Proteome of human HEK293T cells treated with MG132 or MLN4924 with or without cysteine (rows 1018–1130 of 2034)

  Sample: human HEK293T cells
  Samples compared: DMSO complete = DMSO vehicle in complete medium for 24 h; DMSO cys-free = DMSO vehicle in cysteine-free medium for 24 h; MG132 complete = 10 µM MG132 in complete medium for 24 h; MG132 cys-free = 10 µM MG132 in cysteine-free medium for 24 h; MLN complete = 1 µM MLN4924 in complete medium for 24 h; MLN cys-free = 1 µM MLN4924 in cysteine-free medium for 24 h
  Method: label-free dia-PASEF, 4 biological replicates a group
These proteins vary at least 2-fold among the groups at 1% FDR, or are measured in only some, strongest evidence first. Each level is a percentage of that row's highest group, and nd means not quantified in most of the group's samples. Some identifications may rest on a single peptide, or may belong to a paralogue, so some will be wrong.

Nectin-1 (NECTIN1): DMSO complete = 91, DMSO cys-free = 100, MG132 complete = 49, MG132 cys-free = 55, MLN complete = 90, MLN cys-free = 97; Calcineurin B homologous protein 3 (TESC): DMSO complete = nd, DMSO cys-free = 49, MG132 complete = 65, MG132 cys-free = 100, MLN complete = 41, MLN cys-free = 26; Phosphatidylinositol 5-phosphate 4-kinase type-2 gamma (PIP4K2C): DMSO complete = 54, DMSO cys-free = 41, MG132 complete = 56, MG132 cys-free = 92, MLN complete = 100, MLN cys-free = 71; Dehydrogenase/reductase SDR family member 7 (DHRS7): DMSO complete = 45, DMSO cys-free = 33, MG132 complete = 75, MG132 cys-free = 100, MLN complete = 23, MLN cys-free = 54; RWD domain-containing protein 1 (RWDD1): DMSO complete = 100, DMSO cys-free = 98, MG132 complete = 61, MG132 cys-free = 47, MLN complete = 75, MLN cys-free = 79; Polyhomeotic-like protein 1 (PHC1): DMSO complete = 92, DMSO cys-free = 100, MG132 complete = 53, MG132 cys-free = 45, MLN complete = 81, MLN cys-free = 87; Acetyl-CoA acetyltransferase, mitochondrial (ACAT1): DMSO complete = 70, DMSO cys-free = 93, MG132 complete = 81, MG132 cys-free = 100, MLN complete = 46, MLN cys-free = 56; Sterol O-acyltransferase 1 (SOAT1): DMSO complete = 38, DMSO cys-free = 38, MG132 complete = 62, MG132 cys-free = 59, MLN complete = 100, MLN cys-free = 50; Galectin-1 (LGALS1): DMSO complete = 100, DMSO cys-free = 97, MG132 complete = 62, MG132 cys-free = 49, MLN complete = 79, MLN cys-free = 77; Death domain-associated protein 6 (DAXX): DMSO complete = 100, DMSO cys-free = 94, MG132 complete = 71, MG132 cys-free = 46, MLN complete = 75, MLN cys-free = 64; WW domain-binding protein 4 (WBP4): DMSO complete = 89, DMSO cys-free = 91, MG132 complete = 65, MG132 cys-free = 46, MLN complete = 93, MLN cys-free = 100; G patch domain and ankyrin repeat-containing protein 1 (GPANK1): DMSO complete = 43, DMSO cys-free = 42, MG132 complete = 98, MG132 cys-free = 100, MLN complete = 75, MLN cys-free = 62; 5'-AMP-activated protein kinase subunit beta-1 (PRKAB1): DMSO complete = 52, DMSO cys-free = 56, MG132 complete = 69, MG132 cys-free = 100, MLN complete = 47, MLN cys-free = 54; Anaphase-promoting complex subunit 15 (ANAPC15): DMSO complete = 100, DMSO cys-free = 77, MG132 complete = 48, MG132 cys-free = 40, MLN complete = 69, MLN cys-free = 68; Protein Shroom1 (SHROOM1): DMSO complete = 72, DMSO cys-free = 68, MG132 complete = 59, MG132 cys-free = 45, MLN complete = 98, MLN cys-free = 100; Centriolin (CNTRL): DMSO complete = 94, DMSO cys-free = 90, MG132 complete = 65, MG132 cys-free = 46, MLN complete = 81, MLN cys-free = 100; Fatty acid-binding protein 5 (FABP5): DMSO complete = 100, DMSO cys-free = 93, MG132 complete = 57, MG132 cys-free = 49, MLN complete = 79, MLN cys-free = 72.
Renin receptor (ATP6AP2): DMSO complete = 28, DMSO cys-free = nd, MG132 complete = 73, MG132 cys-free = 100, MLN complete = 25, MLN cys-free = 55; Heat shock protein HSP 90-beta (HSP90AB1): DMSO complete = 51, DMSO cys-free = 49, MG132 complete = 70, MG132 cys-free = 100, MLN complete = 46, MLN cys-free = 56; Large ribosomal subunit protein uL13m (MRPL13): DMSO complete = 46, DMSO cys-free = 39, MG132 complete = 60, MG132 cys-free = 100, MLN complete = 30, MLN cys-free = 35; Lysosomal-associated transmembrane protein 4B (LAPTM4B): DMSO complete = nd, DMSO cys-free = nd, MG132 complete = 100, MG132 cys-free = 81, MLN complete = nd, MLN cys-free = 17; Cytochrome c oxidase subunit NDUFA4 (NDUFA4): DMSO complete = 67, DMSO cys-free = 39, MG132 complete = 81, MG132 cys-free = 100, MLN complete = 63, MLN cys-free = 61; SWI/SNF-related matrix-associated actin-dependent regulator of chromatin subfamily E member 1 (SMARCE1): DMSO complete = 45, DMSO cys-free = 68, MG132 complete = 68, MG132 cys-free = 83, MLN complete = 100, MLN cys-free = 88; Protein IMPACT (IMPACT): DMSO complete = 45, DMSO cys-free = 100, MG132 complete = 94, MG132 cys-free = 84, MLN complete = 27, MLN cys-free = 71; APC membrane recruitment protein 1 (AMER1): DMSO complete = 78, DMSO cys-free = 81, MG132 complete = 74, MG132 cys-free = 50, MLN complete = 100, MLN cys-free = 98; Transportin-2 (TNPO2): DMSO complete = 41, DMSO cys-free = 38, MG132 complete = 76, MG132 cys-free = 100, MLN complete = 42, MLN cys-free = 53; F-box only protein 38 (FBXO38): DMSO complete = 37, DMSO cys-free = 34, MG132 complete = 86, MG132 cys-free = 63, MLN complete = 100, MLN cys-free = 81; Cytochrome c oxidase assembly factor 6 homolog (COA6): DMSO complete = 100, DMSO cys-free = 80, MG132 complete = 57, MG132 cys-free = 46, MLN complete = 60, MLN cys-free = 55; Uncharacterized protein C1orf122 (C1orf122): DMSO complete = 100, DMSO cys-free = 87, MG132 complete = 63, MG132 cys-free = 50, MLN complete = 54, MLN cys-free = 58; Enoyl-CoA delta isomerase 1, mitochondrial (ECI1): DMSO complete = 80, DMSO cys-free = 65, MG132 complete = 73, MG132 cys-free = 100, MLN complete = 35, MLN cys-free = 56; Histone deacetylase 2 (HDAC2): DMSO complete = 44, DMSO cys-free = 43, MG132 complete = 84, MG132 cys-free = 100, MLN complete = 85, MLN cys-free = 87; Protein Jumonji (JARID2): DMSO complete = 69, DMSO cys-free = 79, MG132 complete = 49, MG132 cys-free = 39, MLN complete = 100, MLN cys-free = 75; Retinol dehydrogenase 11 (RDH11): DMSO complete = 46, DMSO cys-free = 28, MG132 complete = 64, MG132 cys-free = 100, MLN complete = nd, MLN cys-free = 35; Synaptosomal-associated protein 23 (SNAP23): DMSO complete = 79, DMSO cys-free = 80, MG132 complete = 70, MG132 cys-free = 49, MLN complete = 100, MLN cys-free = 85.
Peptide-N(4)-(N-acetyl-beta-glucosaminyl)asparagine amidase (NGLY1): DMSO complete = 100, DMSO cys-free = 70, MG132 complete = 76, MG132 cys-free = 47, MLN complete = 60, MLN cys-free = 47; E3 ubiquitin-protein transferase RMND5A (RMND5A): DMSO complete = 40, DMSO cys-free = 48, MG132 complete = 89, MG132 cys-free = 100, MLN complete = 43, MLN cys-free = 45; N-alpha-acetyltransferase 50 (NAA50): DMSO complete = 48, DMSO cys-free = 40, MG132 complete = 86, MG132 cys-free = 100, MLN complete = 40, MLN cys-free = 53; Transcription initiation factor TFIID subunit 7 (TAF7): DMSO complete = 70, DMSO cys-free = 57, MG132 complete = 100, MG132 cys-free = 87, MLN complete = 47, MLN cys-free = 56; Interleukin-6 receptor subunit beta (IL6ST): DMSO complete = 34, DMSO cys-free = 60, MG132 complete = 81, MG132 cys-free = 100, MLN complete = 39, MLN cys-free = 48; Parvalbumin alpha (PVALB): DMSO complete = 100, DMSO cys-free = 81, MG132 complete = 55, MG132 cys-free = 42, MLN complete = 42, MLN cys-free = 51; 26S proteasome non-ATPase regulatory subunit 7 (PSMD7): DMSO complete = 41, DMSO cys-free = 35, MG132 complete = 65, MG132 cys-free = 100, MLN complete = 42, MLN cys-free = 55; Cathepsin L2 (CTSV): DMSO complete = 43, DMSO cys-free = 66, MG132 complete = 100, MG132 cys-free = 54, MLN complete = 67, MLN cys-free = 74; BAG family molecular chaperone regulator 4 (BAG4): DMSO complete = 100, DMSO cys-free = 85, MG132 complete = 65, MG132 cys-free = 48, MLN complete = 87, MLN cys-free = 81; V-type proton ATPase subunit D (ATP6V1D): DMSO complete = 36, DMSO cys-free = 46, MG132 complete = 68, MG132 cys-free = 100, MLN complete = 50, MLN cys-free = 57; Dystroglycan 1 (DAG1): DMSO complete = 100, DMSO cys-free = 77, MG132 complete = 53, MG132 cys-free = 45, MLN complete = 73, MLN cys-free = 78; Fibrillin-2 (FBN2): DMSO complete = 100, DMSO cys-free = 87, MG132 complete = 93, MG132 cys-free = 69, MLN complete = 62, MLN cys-free = 49; U6 snRNA-associated Sm-like protein LSm7 (LSM7): DMSO complete = 99, DMSO cys-free = 100, MG132 complete = 63, MG132 cys-free = 48, MLN complete = 88, MLN cys-free = 82; G1/S-specific cyclin-E1 (CCNE1): DMSO complete = nd, DMSO cys-free = nd, MG132 complete = nd, MG132 cys-free = 35, MLN complete = 100, MLN cys-free = 99; ATP-dependent DNA helicase Q4 (RECQL4): DMSO complete = 100, DMSO cys-free = 80, MG132 complete = 47, MG132 cys-free = 44, MLN complete = 59, MLN cys-free = 61; Ubiquitin carboxyl-terminal hydrolase 19 (USP19): DMSO complete = 48, DMSO cys-free = 53, MG132 complete = 77, MG132 cys-free = 100, MLN complete = 86, MLN cys-free = 90; Acylphosphatase-1 (ACYP1): DMSO complete = 100, DMSO cys-free = 91, MG132 complete = 52, MG132 cys-free = 49, MLN complete = 82, MLN cys-free = 94.
Thioredoxin reductase 1, cytoplasmic (TXNRD1): DMSO complete = 42, DMSO cys-free = 42, MG132 complete = 73, MG132 cys-free = 98, MLN complete = 74, MLN cys-free = 100; Krueppel-like factor 12 (KLF12): DMSO complete = 100, DMSO cys-free = 91, MG132 complete = 49, MG132 cys-free = 48, MLN complete = 59, MLN cys-free = 58; ARF GTPase-activating protein GIT1 (GIT1): DMSO complete = 64, DMSO cys-free = 66, MG132 complete = 47, MG132 cys-free = 56, MLN complete = 100, MLN cys-free = 89; Protein dpy-30 homolog (DPY30): DMSO complete = 100, DMSO cys-free = 98, MG132 complete = 62, MG132 cys-free = 48, MLN complete = 83, MLN cys-free = 85; Phosphatidylinositol-3-phosphatase SAC1 (SACM1L): DMSO complete = 38, DMSO cys-free = 29, MG132 complete = 60, MG132 cys-free = 100, MLN complete = 22, MLN cys-free = 57; Protein phosphatase 1 regulatory subunit 1A (PPP1R1A): DMSO complete = 100, DMSO cys-free = 66, MG132 complete = 24, MG132 cys-free = nd, MLN complete = 59, MLN cys-free = 40; Heat shock protein 75 kDa, mitochondrial (TRAP1): DMSO complete = 47, DMSO cys-free = 48, MG132 complete = 72, MG132 cys-free = 100, MLN complete = 43, MLN cys-free = 53; E3 ubiquitin-protein ligase Mdm2 (MDM2): DMSO complete = 35, DMSO cys-free = nd, MG132 complete = 100, MG132 cys-free = 73, MLN complete = 48, MLN cys-free = 56; Calcium/calmodulin-dependent protein kinase kinase 2 (CAMKK2): DMSO complete = 90, DMSO cys-free = 58, MG132 complete = 29, MG132 cys-free = 61, MLN complete = 53, MLN cys-free = 100; ATP synthase F(1) complex subunit beta, mitochondrial (ATP5F1B): DMSO complete = 59, DMSO cys-free = 66, MG132 complete = 68, MG132 cys-free = 100, MLN complete = 35, MLN cys-free = 56; Myeloid leukemia factor 2 (MLF2): DMSO complete = 68, DMSO cys-free = 45, MG132 complete = 100, MG132 cys-free = 80, MLN complete = 98, MLN cys-free = 84; Ubiquitin conjugation factor E4 A (UBE4A): DMSO complete = 41, DMSO cys-free = 54, MG132 complete = 83, MG132 cys-free = 100, MLN complete = 32, MLN cys-free = 52; 3-beta-hydroxysteroid-Delta(8),Delta(7)-isomerase (EBP): DMSO complete = 25, DMSO cys-free = 22, MG132 complete = 70, MG132 cys-free = 100, MLN complete = 35, MLN cys-free = 81; Mitogen-activated protein kinase kinase kinase 21 (MAP3K21): DMSO complete = 69, DMSO cys-free = 75, MG132 complete = 46, MG132 cys-free = 48, MLN complete = 100, MLN cys-free = 93; Myc box-dependent-interacting protein 1 (BIN1): DMSO complete = 100, DMSO cys-free = 89, MG132 complete = 55, MG132 cys-free = 46, MLN complete = 75, MLN cys-free = 74; E3 ubiquitin-protein ligase RNF113A (RNF113A): DMSO complete = 100, DMSO cys-free = 84, MG132 complete = 61, MG132 cys-free = 45, MLN complete = 73, MLN cys-free = 82; Midnolin (MIDN): DMSO complete = nd, DMSO cys-free = nd, MG132 complete = 31, MG132 cys-free = 100, MLN complete = nd, MLN cys-free = nd.
Serine/threonine-protein kinase LMTK2 (LMTK2): DMSO complete = 33, DMSO cys-free = 50, MG132 complete = 100, MG132 cys-free = 54, MLN complete = 77, MLN cys-free = 81; Interferon regulatory factor 2 (IRF2): DMSO complete = 51, DMSO cys-free = 75, MG132 complete = 54, MG132 cys-free = 40, MLN complete = 87, MLN cys-free = 100; Junctional adhesion molecule A (F11R): DMSO complete = 91, DMSO cys-free = 84, MG132 complete = 66, MG132 cys-free = 48, MLN complete = 89, MLN cys-free = 100; Zinc finger protein 90 homolog (ZFP90): DMSO complete = 100, DMSO cys-free = 81, MG132 complete = 70, MG132 cys-free = 56, MLN complete = 52, MLN cys-free = 45; Transmembrane 9 superfamily member 3 (TM9SF3): DMSO complete = 41, DMSO cys-free = 60, MG132 complete = 79, MG132 cys-free = 100, MLN complete = 27, MLN cys-free = 55; ATPase family AAA domain-containing protein 2B (ATAD2B): DMSO complete = 100, DMSO cys-free = 92, MG132 complete = 56, MG132 cys-free = 49, MLN complete = 77, MLN cys-free = 60; Guanine nucleotide-binding protein subunit beta-4 (GNB4): DMSO complete = 28, DMSO cys-free = 33, MG132 complete = 64, MG132 cys-free = 100, MLN complete = 53, MLN cys-free = 60; Centromere/kinetochore protein zw10 homolog (ZW10): DMSO complete = 38, DMSO cys-free = 52, MG132 complete = 90, MG132 cys-free = 100, MLN complete = 54, MLN cys-free = 49; 26S proteasome regulatory subunit 6B (PSMC4): DMSO complete = 54, DMSO cys-free = 64, MG132 complete = 97, MG132 cys-free = 100, MLN complete = 48, MLN cys-free = 53; Fatty acid synthase (FASN): DMSO complete = 45, DMSO cys-free = 30, MG132 complete = 60, MG132 cys-free = 100, MLN complete = 44, MLN cys-free = 55; CCHC-type zinc finger nucleic acid binding protein (CNBP): DMSO complete = 100, DMSO cys-free = 84, MG132 complete = 65, MG132 cys-free = 48, MLN complete = 72, MLN cys-free = 67; Guanine nucleotide-binding protein subunit alpha-13 (GNA13): DMSO complete = 47, DMSO cys-free = 25, MG132 complete = 93, MG132 cys-free = 100, MLN complete = 64, MLN cys-free = 83; N(G),N(G)-dimethylarginine dimethylaminohydrolase 1 (DDAH1): DMSO complete = 100, DMSO cys-free = 95, MG132 complete = 63, MG132 cys-free = 49, MLN complete = 82, MLN cys-free = 90; Protein archease (ZBTB8OS): DMSO complete = 39, DMSO cys-free = 29, MG132 complete = 76, MG132 cys-free = 100, MLN complete = 73, MLN cys-free = 71; EKC/KEOPS complex subunit TPRKB (TPRKB): DMSO complete = 43, DMSO cys-free = 27, MG132 complete = 61, MG132 cys-free = 100, MLN complete = 44, MLN cys-free = 55; DNA mismatch repair protein Msh3 (MSH3): DMSO complete = 100, DMSO cys-free = 88, MG132 complete = 55, MG132 cys-free = 50, MLN complete = 68, MLN cys-free = 70; Dedicator of cytokinesis protein 1 (DOCK1): DMSO complete = 100, DMSO cys-free = 84, MG132 complete = 44, MG132 cys-free = 47, MLN complete = 83, MLN cys-free = 89.
DCN1-like protein 5 (DCUN1D5): DMSO complete = 60, DMSO cys-free = 44, MG132 complete = 61, MG132 cys-free = 60, MLN complete = 96, MLN cys-free = 100; Optineurin (OPTN): DMSO complete = 100, DMSO cys-free = 80, MG132 complete = 61, MG132 cys-free = 44, MLN complete = 74, MLN cys-free = 71; Zinc finger-containing ubiquitin peptidase 1 (ZUP1): DMSO complete = 30, DMSO cys-free = nd, MG132 complete = 100, MG132 cys-free = 74, MLN complete = 69, MLN cys-free = 49; von Hippel-Lindau disease tumor suppressor (VHL): DMSO complete = 71, DMSO cys-free = 47, MG132 complete = 100, MG132 cys-free = 92, MLN complete = 41, MLN cys-free = 46; Adenylate kinase 4, mitochondrial (AK4): DMSO complete = 57, DMSO cys-free = 59, MG132 complete = 74, MG132 cys-free = 100, MLN complete = 34, MLN cys-free = 67; Protein LSM14 homolog B (LSM14B): DMSO complete = 100, DMSO cys-free = 98, MG132 complete = 65, MG132 cys-free = 49, MLN complete = 79, MLN cys-free = 71; Protein preY, mitochondrial (PYURF): DMSO complete = 75, DMSO cys-free = 100, MG132 complete = 48, MG132 cys-free = 35, MLN complete = 55, MLN cys-free = 50; Ubiquitin-like protein NEDD8 (NEDD8): DMSO complete = 100, DMSO cys-free = 97, MG132 complete = 54, MG132 cys-free = 46, MLN complete = 76, MLN cys-free = 85; NADH dehydrogenase [ubiquinone] 1 beta subcomplex subunit 4 (NDUFB4): DMSO complete = 36, DMSO cys-free = nd, MG132 complete = 66, MG132 cys-free = 100, MLN complete = 29, MLN cys-free = 35; COP9 signalosome complex subunit 1 (GPS1): DMSO complete = 38, DMSO cys-free = 35, MG132 complete = 65, MG132 cys-free = 100, MLN complete = 38, MLN cys-free = 53; Nucleolar protein 11 (NOL11): DMSO complete = 46, DMSO cys-free = 43, MG132 complete = 95, MG132 cys-free = 100, MLN complete = 43, MLN cys-free = 52; Tetratricopeptide repeat protein 28 (TTC28): DMSO complete = 100, DMSO cys-free = 100, MG132 complete = 56, MG132 cys-free = 47, MLN complete = 92, MLN cys-free = 91; Eukaryotic translation initiation factor 3 subunit F (EIF3F): DMSO complete = 57, DMSO cys-free = 55, MG132 complete = 76, MG132 cys-free = 100, MLN complete = 39, MLN cys-free = 55; Protein adenylyltransferase SelO, mitochondrial (SELENOO): DMSO complete = 80, DMSO cys-free = 79, MG132 complete = 94, MG132 cys-free = 100, MLN complete = 31, MLN cys-free = 74; Histone chaperone ASF1B (ASF1B): DMSO complete = 37, DMSO cys-free = 52, MG132 complete = 69, MG132 cys-free = 100, MLN complete = 49, MLN cys-free = 58; Protein HEXIM2 (HEXIM2): DMSO complete = 100, DMSO cys-free = 88, MG132 complete = 53, MG132 cys-free = 47, MLN complete = 64, MLN cys-free = 67; Prolow-density lipoprotein receptor-related protein 1 (LRP1): DMSO complete = 62, DMSO cys-free = 100, MG132 complete = 49, MG132 cys-free = 32, MLN complete = 39, MLN cys-free = 45.
Polypeptide N-acetylgalactosaminyltransferase 2 (GALNT2): DMSO complete = 36, DMSO cys-free = nd, MG132 complete = 100, MG132 cys-free = 100, MLN complete = 25, MLN cys-free = nd; Lysosomal thioesterase PPT2 (PPT2): DMSO complete = 32, DMSO cys-free = 33, MG132 complete = 98, MG132 cys-free = 100, MLN complete = 38, MLN cys-free = 36; Signal recognition particle receptor subunit alpha (SRPRA): DMSO complete = 47, DMSO cys-free = nd, MG132 complete = 80, MG132 cys-free = 100, MLN complete = 36, MLN cys-free = 56; DNA replication licensing factor MCM2 (MCM2): DMSO complete = 44, DMSO cys-free = 57, MG132 complete = 71, MG132 cys-free = 100, MLN complete = 53, MLN cys-free = 65; Solute carrier family 23 member 2 (SLC23A2): DMSO complete = nd, DMSO cys-free = 26, MG132 complete = 100, MG132 cys-free = 94, MLN complete = nd, MLN cys-free = 34; Histone H1.0 (H1-0): DMSO complete = 84, DMSO cys-free = 100, MG132 complete = 68, MG132 cys-free = 82, MLN complete = 49, MLN cys-free = 58; Calpain-7 (CAPN7): DMSO complete = 28, DMSO cys-free = 45, MG132 complete = 80, MG132 cys-free = 100, MLN complete = 56, MLN cys-free = 64; Thyroid receptor-interacting protein 6 (TRIP6): DMSO complete = 100, DMSO cys-free = 51, MG132 complete = 50, MG132 cys-free = 43, MLN complete = 81, MLN cys-free = 51; Adenosylhomocysteinase 3 (AHCYL2): DMSO complete = 48, DMSO cys-free = 100, MG132 complete = 37, MG132 cys-free = 42, MLN complete = 74, MLN cys-free = 55; Zinc finger protein 92 (ZNF92): DMSO complete = 53, DMSO cys-free = nd, MG132 complete = 100, MG132 cys-free = 76, MLN complete = 37, MLN cys-free = 30; Calcium-binding protein 39-like (CAB39L): DMSO complete = nd, DMSO cys-free = 23, MG132 complete = nd, MG132 cys-free = 100, MLN complete = 32, MLN cys-free = nd.